== Protein levels in hearts of wild-type and Rbm20-R636Q mice after AAVMYO delivery of wild-type or mutant Rbm20 (rows 1–195 of 390) ==

RBM20 is a muscle splicing regulator that controls cardiac transcripts such as titin. Variants in its RS domain, such as R636Q, block nuclear import, so the protein gathers in cytoplasmic ribonucleoprotein granules and dilated cardiomyopathy follows. Juvenile wild-type mice and homozygous Rbm20-R636Q knock-in mice were given PBS or AAVMYO, a muscle-tropic AAV capsid, with a cardiac troponin T promoter limiting expression to cardiomyocytes. The virus carried either wild-type Rbm20 or FLAG-tagged Rbm20-R636Q, and whole hearts were then compared by TMT proteomics.

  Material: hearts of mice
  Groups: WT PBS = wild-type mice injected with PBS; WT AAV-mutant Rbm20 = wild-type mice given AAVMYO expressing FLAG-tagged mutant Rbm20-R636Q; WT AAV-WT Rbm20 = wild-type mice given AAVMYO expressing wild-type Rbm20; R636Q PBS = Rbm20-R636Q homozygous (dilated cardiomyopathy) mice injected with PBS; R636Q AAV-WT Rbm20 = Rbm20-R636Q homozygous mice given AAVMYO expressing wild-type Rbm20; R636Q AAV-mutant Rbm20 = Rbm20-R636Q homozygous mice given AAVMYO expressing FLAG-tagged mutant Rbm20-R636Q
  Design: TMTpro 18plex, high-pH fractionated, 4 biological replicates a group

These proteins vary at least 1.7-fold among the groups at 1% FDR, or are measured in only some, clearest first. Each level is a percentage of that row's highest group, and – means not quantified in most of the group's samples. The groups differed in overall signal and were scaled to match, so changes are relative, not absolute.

Symbol,Protein name,WT PBS,WT AAV-mutant Rbm20,WT AAV-WT Rbm20,R636Q PBS,R636Q AAV-WT Rbm20,R636Q AAV-mutant Rbm20
Myh7,Myosin-7,19,20,100,26,14,12
Ogdhl,oxoglutarate dehydrogenase (succinyl-transferring),100,52,59,23,27,20
Fhl2,Four and a half LIM domains protein 2,100,69,74,26,25,25
Ankrd1,Ankyrin repeat domain-containing protein 1,24,71,39,90,78,100
Gnao1,Guanine nucleotide-binding protein G(o) subunit alpha,29,48,52,87,94,100
Pm20d1,N-fatty-acyl-amino acid synthase/hydrolase PM20D1,100,82,88,39,44,34
Fmod,Fibromodulin,17,27,100,39,37,40
Ahnak2,AHNAK nucleoprotein 2,27,48,83,100,63,90
Cog8,Conserved oligomeric Golgi complex subunit 8,34,36,100,35,32,30
Arhgap10,Rho GTPase-activating protein 10,45,70,46,100,99,100
Ltbp2,Latent-transforming growth factor beta-binding protein 2,19,32,100,38,30,43
Bckdhb,"2-oxoisovalerate dehydrogenase subunit beta, mitochondrial",100,49,49,34,34,32
Postn,Periostin,24,39,100,55,40,51
Nppb,Natriuretic peptides B,20,44,100,62,89,58
Lgals3,Galectin-3,26,43,100,31,31,44
Nrap,Nebulin-related-anchoring protein,31,66,80,100,68,90
Thbs4,Thrombospondin-4,26,56,100,69,53,89
Prelp,Prolargin,30,47,100,54,56,63
Alox5,Polyunsaturated fatty acid 5-lipoxygenase,100,59,74,50,46,51
Bckdha,"2-oxoisovalerate dehydrogenase subunit alpha, mitochondrial",100,53,53,51,41,38
Ddt,D-dopachrome decarboxylase,100,51,73,49,36,34
Myl6b,Myosin light chain 6B,41,86,100,87,98,86
Myl4,Myosin light chain 4,15,62,100,39,63,37
Rimoc1,RAB7A-interacting MON1-CCZ1 complex subunit 1,51,91,51,82,100,100
Myl7,"Myosin regulatory light chain 2, atrial isoform",16,59,100,48,62,36
Slc44a2,Choline transporter-like protein 2,55,63,52,86,100,94
Col12a1,Collagen alpha-1(XII) chain,28,45,100,59,56,80
Klhl40,Kelch-like protein 40,39,48,69,100,60,97
Map1a,Microtubule-associated protein 1A,38,57,83,100,77,100
Xirp2,Xin actin-binding repeat-containing protein 2,32,68,100,97,71,82
Aldh18a1,Delta-1-pyrroline-5-carboxylate synthase,40,72,76,100,72,99
Sgce,Epsilon-sarcoglycan,41,59,72,69,100,98
Dhrs7,Dehydrogenase/reductase SDR family member 7,48,70,51,79,100,94
Mybphl,Myosin-binding protein H-like,20,69,100,36,60,35
Enah,Protein enabled homolog,37,54,83,96,59,100
Hsdl2,Hydroxysteroid dehydrogenase-like protein 2,100,63,66,53,49,45
Bgn,Biglycan,36,47,100,64,53,67
Nqo2,Ribosyldihydronicotinamide dehydrogenase [quinone],100,62,71,50,42,45
Flnc,Filamin-C,43,84,83,100,79,90
Dsg2,Desmoglein-2,51,66,61,81,100,97
Prdx6,Peroxiredoxin-6,100,49,87,61,37,41
mt-Nd2,NADH-ubiquinone oxidoreductase chain 2,100,34,39,53,42,50
Pcolce,Procollagen C-endopeptidase enhancer 1,33,81,100,72,79,91
Tnni1,"Troponin I, slow skeletal muscle",31,75,48,48,47,100
Fbln2,Fibulin-2,35,54,100,55,49,62
Tpm2,Tropomyosin beta chain,43,60,52,91,100,78
Efhd2,EF-hand domain-containing protein D2,40,42,100,62,37,61
Dhdh,"Trans-1,2-dihydrobenzene-1,2-diol dehydrogenase",100,76,68,50,42,39
Igha,Immunoglobulin heavy constant alpha,42,38,100,57,44,35
Dhrs13,Dehydrogenase/reductase SDR family member 13,50,73,53,86,100,92
Rtn4,Reticulon-4,40,66,81,100,81,92
Myom3,Myomesin-3,44,43,42,100,57,68
Wwox,WW domain-containing oxidoreductase,45,83,47,96,100,99
Slc25a34,Solute carrier family 25 member 34,100,72,71,52,71,52
Ugp2,UTP--glucose-1-phosphate uridylyltransferase,71,38,52,100,37,79
Capg,Macrophage-capping protein,33,53,100,47,43,45
Serpinb6b,NK13,73,53,100,68,44,53
Efemp1,EGF-containing fibulin-like extracellular matrix protein 1,39,47,100,62,57,71
Mtnd1,NADH-ubiquinone oxidoreductase chain 1,53,42,37,78,71,100
S100a10,Protein S100-A10,45,84,100,61,73,68
Ak4,"Adenylate kinase 4, mitochondrial",100,69,57,48,64,46
Pygb,"Glycogen phosphorylase, brain form",94,48,100,66,44,46
Crip1,Cysteine-rich protein 1,50,44,100,48,36,35
Trim47,E3 ubiquitin-protein ligase TRIM47,45,64,99,98,66,100
Hk2,Hexokinase-2,100,65,67,61,39,60
Uchl1,Ubiquitin carboxyl-terminal hydrolase isozyme L1,47,52,100,51,40,44
Dbt,"Lipoamide acyltransferase component of branched-chain alpha-keto acid dehydrogenase complex, mitochondrial",100,54,44,48,46,44
Ccn2,CCN family member 2,30,49,100,50,69,58
Prodh,"Proline dehydrogenase 1, mitochondrial",100,88,74,54,67,54
Xirp1,Xin actin-binding repeat-containing protein 1,45,100,82,96,83,95
Pam,Peptidyl-glycine alpha-amidating monooxygenase,26,58,66,46,100,67
Cpox,"Oxygen-dependent coproporphyrinogen-III oxidase, mitochondrial",99,67,100,52,64,60
Lum,Lumican,45,64,100,78,76,76
Plin2,Perilipin-2,100,82,45,48,58,46
Cyp2d22,Cytochrome P450,47,65,79,67,100,91
Hspa1b,Heat shock 70 kDa protein 1B,31,55,65,100,76,86
Me1,NADP-dependent malic enzyme,82,62,100,61,50,48
Plscr1,Phospholipid scramblase 1,55,59,56,85,100,96
Pdlim3,PDZ and LIM domain protein 3,52,72,100,98,90,100
Gsto1,Glutathione S-transferase omega-1,100,60,97,62,43,42
Prps1,Ribose-phosphate pyrophosphokinase 1,48,51,76,100,84,94
Tgfbi,Transforming growth factor-beta-induced protein ig-h3,50,64,100,80,71,87
Pmm2,Phosphomannomutase 2,100,65,98,62,46,52
Fech,"Ferrochelatase, mitochondrial",100,65,74,56,61,54
Gpc1,Glypican-1,50,77,58,72,100,79
Gys1,"Glycogen [starch] synthase, muscle",100,44,59,69,43,58
Isoc2a,Isochorismatase domain-containing protein 2A,100,49,48,54,45,51
Tgm2,Protein-glutamine gamma-glutamyltransferase 2,46,69,100,79,66,76
Pdk4,"[Pyruvate dehydrogenase (acetyl-transferring)] kinase isozyme 4, mitochondrial",100,51,82,58,53,55
Des,Desmin,47,100,76,82,91,89
Aldh1l2,Mitochondrial 10-formyltetrahydrofolate dehydrogenase,50,73,57,100,92,92
Ltbp4,Latent-transforming growth factor beta-binding protein 4,40,54,100,60,58,65
Synm,Synemin,40,60,100,63,75,69
Pgam2,Phosphoglycerate mutase 2,100,56,90,69,45,48
Fah,Fumarylacetoacetase,100,73,67,50,52,48
Klhl41,Kelch-like protein 41,51,53,64,100,62,94
Mb,Myoglobin,100,50,63,65,38,39
Txndc5,Thioredoxin domain-containing protein 5,44,71,100,66,71,70
Rbp1,Retinol-binding protein 1,37,49,100,58,47,55
Mxra7,Matrix-remodeling-associated protein 7,41,70,100,72,67,87
Wfs1,Wolframin,56,60,55,88,88,100
Fabp3,"Fatty acid-binding protein, heart",100,52,69,66,42,45
Fhl1,Four and a half LIM domains protein 1,42,51,100,89,52,67
Prkg1,cGMP-dependent protein kinase 1,81,49,63,94,63,100
Mfap5,Microfibrillar-associated protein 5,45,61,100,62,61,61
Timm10,Mitochondrial import inner membrane translocase subunit Tim10,100,71,58,53,64,70
Abhd16a,Phosphatidylserine lipase ABHD16A,56,72,60,80,92,100
Anxa1,Annexin A1,43,47,100,64,49,65
Aldh6a1,"Methylmalonate-semialdehyde/malonate-semialdehyde dehydrogenase [acylating], mitochondrial",100,59,61,56,58,52
Ucp3,Putative mitochondrial transporter UCP3,100,83,72,50,63,50
Gapdh,Glyceraldehyde-3-phosphate dehydrogenase,100,55,81,74,37,44
Mvp,Major vault protein,45,67,100,69,55,65
Adss1,Adenylosuccinate synthetase isozyme 1,94,55,100,68,45,49
Tmod4,Tropomodulin-4,100,98,70,55,68,48
Ephx1,Epoxide hydrolase 1,56,84,86,74,89,100
As3mt,Arsenite methyltransferase,100,45,40,84,40,71
Gpx3,Glutathione peroxidase 3,46,72,100,60,81,73
Prkag2,5'-AMP-activated protein kinase subunit gamma-2,37,52,100,50,64,65
Map1lc3a,Microtubule-associated protein 1 light chain 3 alpha,54,80,68,91,95,100
Ace,Angiotensin-converting enzyme,45,61,99,92,69,100
Ikbip,Inhibitor of nuclear factor kappa-B kinase-interacting protein,42,63,100,65,60,64
P4ha1,Prolyl 4-hydroxylase subunit alpha-1,46,80,100,83,75,88
Vim,Vimentin,40,71,100,57,74,68
Tigar,"Fructose-2,6-bisphosphatase TIGAR",100,47,61,85,43,75
Cdipt,CDP-diacylglycerol--inositol 3-phosphatidyltransferase,56,68,72,81,92,100
Cav3,Caveolin-3,73,75,47,80,100,82
Suox,"Sulfite oxidase, mitochondrial",100,70,85,54,70,58
Tmem35a,Novel acetylcholine receptor chaperone,57,59,47,68,100,79
Bdh1,"D-beta-hydroxybutyrate dehydrogenase, mitochondrial",52,100,55,87,89,84
Cpt2,"Carnitine O-palmitoyltransferase 2, mitochondrial",100,82,60,56,69,52
Eif4a2,Eukaryotic initiation factor 4A-II,97,51,65,100,60,94
Ldhb,L-lactate dehydrogenase B chain,100,53,63,64,41,44
Slc3a2,Amino acid transporter heavy chain SLC3A2,56,93,84,91,93,100
Cdv3,Protein CDV3,83,66,100,59,47,53
Nampt,Nicotinamide phosphoribosyltransferase,100,51,60,59,44,44
Slmap,Sarcolemmal membrane-associated protein,55,78,95,100,95,94
Fkbp7,Peptidyl-prolyl cis-trans isomerase FKBP7,45,74,96,83,100,94
Gypc,Glycophorin-C,56,75,55,71,100,81
Dglucy,"D-glutamate cyclase, mitochondrial",100,47,49,60,44,49
Abcb7,"Iron-sulfur clusters transporter ABCB7, mitochondrial",100,51,68,56,59,60
Gls,"Glutaminase kidney isoform, mitochondrial",96,63,100,61,56,58
Pon1,Serum paraoxonase/arylesterase 1,80,87,48,74,100,84
Ano10,Anoctamin-10,49,57,60,74,89,100
Hsp90aa1,Heat shock protein HSP 90-alpha,67,55,85,92,64,100
Sh3bgrl,Adapter Sh3bgrl,71,72,100,56,66,48
Camk2a,Calcium/calmodulin-dependent protein kinase type II subunit alpha,66,83,54,84,100,86
Coq3,"Ubiquinone biosynthesis O-methyltransferase, mitochondrial",100,74,58,58,69,54
Ckap4,Cytoskeleton-associated protein 4,49,75,100,84,83,82
Idh1,Isocitrate dehydrogenase [NADP] cytoplasmic,100,57,83,65,49,51
Sh3bgrl3,SH3 domain-binding glutamic acid-rich-like protein 3,56,64,100,48,48,44
Pgm5,Phosphoglucomutase-like protein 5,52,81,100,94,83,97
Ctnna3,Catenin alpha-3,74,88,56,87,100,91
Syncrip,Heterogeneous nuclear ribonucleoprotein Q,55,47,100,76,49,66
Sorbs2,Sorbin and SH3 domain-containing protein 2,56,97,100,97,98,95
Atpaf1,ATP synthase mitochondrial F1 complex assembly factor 1,100,48,57,68,47,60
Inpp1,Inositol polyphosphate 1-phosphatase,78,42,60,100,45,91
Erp44,Endoplasmic reticulum resident protein 44,56,89,100,99,100,95
Synpo2l,Synaptopodin 2-like protein,54,89,86,100,96,99
Dbi,Acyl-CoA-binding protein,90,67,100,65,56,46
S100a1,Protein S100-A1,73,53,100,73,45,55
Ppip5k2,Inositol hexakisphosphate and diphosphoinositol-pentakisphosphate kinase 2,100,55,57,50,52,58
Ptma,Prothymosin alpha,66,46,100,55,43,39
Apoa1,Apolipoprotein A-I,66,78,47,57,100,72
Ilvbl,2-hydroxyacyl-CoA lyase 2,51,65,59,76,75,100
Lrpap1,Alpha-2-macroglobulin receptor-associated protein,54,79,80,86,100,90
Pgm1,Phosphoglucomutase-1,100,58,74,68,51,56
Tppp3,Tubulin polymerization-promoting protein family member 3,61,63,100,56,44,48
Usp14,Ubiquitin carboxyl-terminal hydrolase 14,100,46,69,90,46,69
Coq10a,Coenzyme Q10A,100,72,50,59,75,59
Eef1a1,Elongation factor 1-alpha 1,54,51,100,61,51,64
Hspb7,Heat shock protein beta-7,54,95,92,100,82,95
Apom,Apolipoprotein M,64,79,48,71,100,85
Lmf2,Lipase maturation factor 2,62,57,59,81,84,100
E0CYV9,Uncharacterized protein C4orf54 homolog,54,88,83,91,82,100
Prpsap1,Phosphoribosyl pyrophosphate synthase-associated protein 1,56,65,83,100,95,96
Aldh1b1,"Aldehyde dehydrogenase X, mitochondrial",38,60,100,55,71,57
Mdh1,"Malate dehydrogenase, cytoplasmic",100,52,65,68,41,45
Dsc2,Desmocollin-2,55,75,66,67,100,83
Mif,Macrophage migration inhibitory factor,86,64,100,63,50,56
Tuba1c,Tubulin alpha-1C chain,57,72,100,92,76,92
Csrp2,Cysteine and glycine-rich protein 2,46,75,100,62,59,59
Abhd14b,Putative protein-lysine deacylase ABHD14B,89,48,72,100,56,96
Sirt3,NAD-dependent protein deacetylase sirtuin-3,100,64,63,56,55,55
Mettl26,Methyltransferase-like 26,50,40,59,100,46,84
Gbp6,Guanylate-binding protein 6,100,51,72,65,44,60
Mtnd5,NADH-ubiquinone oxidoreductase chain 5,100,52,49,60,62,58
Tsn,Translin,60,52,74,100,74,97
Cnpy2,Protein canopy homolog 2,52,74,89,100,99,100
Fars2,"Phenylalanine--tRNA ligase, mitochondrial",100,48,54,64,50,61
S100a13,Protein S100-A13,55,81,100,64,69,66
Vps29,Vacuolar protein sorting-associated protein 29,81,74,100,67,57,56
Aldh9a1,4-trimethylaminobutyraldehyde dehydrogenase,100,68,77,64,62,57
Aig1,Androgen-induced gene 1 protein,82,66,46,81,100,91
Mob2,MOB kinase activator 2,100,53,66,80,60,91
Acy1,Aminoacylase-1,100,59,74,66,48,54

Mitochondrial catabolic enzymes, including Ogdhl, Bckdha, Bckdhb and Pdhx, are highest in PBS-treated wild-type hearts. In wild-type hearts given wild-type Rbm20, extracellular matrix and remodelling proteins peak (Postn, Fmod, Ltbp2, Col12a1, Ccn2, Lgals3), together with Nppb and Myh7, while the stress marker Ankrd1 is higher in R636Q hearts and in wild-type hearts given the mutant. These are whole hearts, so fibrotic remodelling also reflects a shift in cell composition towards fibroblasts and matrix.